Proteins of hippocampal amyloid plaques and surrounding tissue in APPPS1-21 mice treated with aducanumab, control IgG or vehicle

APPPS1-21 mice overexpress human amyloid precursor protein carrying the Swedish KM670/671NL mutation together with presenilin-1 L166P, and develop amyloid-β plaques in the brain. The mice received weekly injections for four months of aducanumab, a human antibody that binds aggregated amyloid-β, of an irrelevant control IgG, or of PBS vehicle. Hippocampal sections were stained with thioflavin-S. Three zones were cut out by laser microdissection: the plaques themselves, a rim of tissue around each plaque (penumbra 1), and a further rim beyond it (penumbra 2).

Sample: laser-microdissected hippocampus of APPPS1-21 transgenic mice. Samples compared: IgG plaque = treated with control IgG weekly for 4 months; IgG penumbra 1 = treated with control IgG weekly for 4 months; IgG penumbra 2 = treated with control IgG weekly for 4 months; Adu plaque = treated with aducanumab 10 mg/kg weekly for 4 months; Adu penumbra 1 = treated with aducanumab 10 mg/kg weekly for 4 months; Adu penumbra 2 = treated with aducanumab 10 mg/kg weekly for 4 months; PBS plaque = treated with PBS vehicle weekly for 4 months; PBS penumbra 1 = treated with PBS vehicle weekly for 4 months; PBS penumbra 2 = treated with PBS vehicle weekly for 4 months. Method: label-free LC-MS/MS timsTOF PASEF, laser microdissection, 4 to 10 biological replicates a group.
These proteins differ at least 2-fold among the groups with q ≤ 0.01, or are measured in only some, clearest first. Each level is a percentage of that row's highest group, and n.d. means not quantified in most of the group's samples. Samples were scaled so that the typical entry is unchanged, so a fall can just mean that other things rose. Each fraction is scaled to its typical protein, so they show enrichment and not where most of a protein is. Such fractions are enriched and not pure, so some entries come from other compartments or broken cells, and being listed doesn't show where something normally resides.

Gene	Description	IgG plaque	IgG penumbra 1	IgG penumbra 2	Adu plaque	Adu penumbra 1	Adu penumbra 2	PBS plaque	PBS penumbra 1	PBS penumbra 2
Clu	Clusterin	72	5	4	97	4	3	100	6	2
Apoe	Apolipoprotein E	53	2	1	99	2	<1	100	2	<1
Nrxn1	Neurexin-1	48	18	7	81	11	14	100	13	10
Vtn	Vitronectin	62	10	8	100	5	6	53	9	6
Sdcbp	Syntenin-1	21	n.d.	6	39	3	5	100	8	3
Camk2b	Calcium/calmodulin-dependent protein kinase type II subunit beta	n.d.	37	74	11	33	89	23	47	100
Ppia	Peptidyl-prolyl cis-trans isomerase A	100	40	14	79	33	18	67	22	16
Snap91	Clathrin coat assembly protein AP180	12	50	100	21	81	85	25	78	71
Slc25a12	Electrogenic aspartate/glutamate antiporter SLC25A12, mitochondrial	23	85	100	17	64	100	n.d.	63	76
Syne1	Nesprin-1	100	58	23	76	41	24	60	50	13
Map1a	Microtubule-associated protein 1A	13	80	81	18	75	100	15	54	67
Lcp1	Plastin-2	32	20	18	38	31	19	49	100	5
Nme1	Nucleoside diphosphate kinase A	100	46	29	73	57	27	100	39	18
Atp1b1	Sodium/potassium-transporting ATPase subunit beta-1	33	84	99	39	41	100	16	68	45
Ap2a2	AP-2 complex subunit alpha-2	23	35	89	20	51	100	53	25	79
Cltc	Clathrin heavy chain 1	44	46	79	15	64	100	18	63	92
Sptan1	Spectrin alpha chain, non-erythrocytic 1	40	81	99	37	88	100	31	92	100
Gda	Guanine deaminase	73	45	22	84	28	25	100	17	13
Gpi	Glucose-6-phosphate isomerase	92	41	30	100	46	31	95	36	29
Basp1	Brain acid soluble protein 1	100	39	34	89	39	15	69	31	24
Epb41l1	Band 4.1-like protein 1	47	76	96	29	64	89	36	88	100
Gfap	Glial fibrillary acidic protein	92	26	28	100	65	30	91	51	21
Ncam1	Neural cell adhesion molecule 1	45	67	100	31	52	82	22	62	82
Mbp	Myelin basic protein	31	100	73	39	75	78	20	58	61
Rplp0	Large ribosomal subunit protein uL10	22	58	100	31	57	91	20	80	66
Ndufv2	NADH dehydrogenase [ubiquinone] flavoprotein 2, mitochondrial	n.d.	25	96	n.d.	33	100	19	81	71
Camkv	CaM kinase-like vesicle-associated protein	16	36	63	n.d.	54	47	46	35	100
Plp1	Myelin proteolipid protein	45	100	64	39	65	61	34	42	39
Tnr	Tenascin-R	55	74	94	37	75	100	23	60	91
Vim	Vimentin	73	43	33	100	65	32	40	77	52
H2ac21/H2ax	Histone H2A type 2-B	28	72	100	47	54	87	32	97	89
Slc25a4	ADP/ATP translocase 1	46	92	78	38	80	100	34	51	85
Camk2a	Calcium/calmodulin-dependent protein kinase type II subunit alpha	44	77	86	51	77	100	49	75	99
Anxa5	Annexin A5	100	54	35	99	58	51	89	38	38
Pkm	Pyruvate kinase PKM	89	50	45	100	54	45	93	75	42
Tubb4b	Tubulin beta-4B chain	51	97	100	39	81	91	43	93	89
Uba52/Rps27a/Ubb/…	Ubiquitin-ribosomal protein eL40 fusion protein	83	47	40	100	44	45	96	66	39
Dlat	Dihydrolipoyllysine-residue acetyltransferase component of pyruvate dehydrogenase complex, mitochondrial	46	83	100	47	95	100	65	78	91
Ndufs1	NADH-ubiquinone oxidoreductase 75 kDa subunit, mitochondrial	47	85	100	48	78	90	n.d.	95	69

Clusterin, apolipoprotein E and vitronectin are concentrated in plaque material under all three treatments. GFAP is also highest there, in keeping with the reactive astrocytes that surround plaques. Neuronal and synaptic proteins such as Camk2b, Snap91, Map1a and Ncam1 are low in plaques and higher in the surrounding rims; because plaque samples are small, many proteins were not detected there.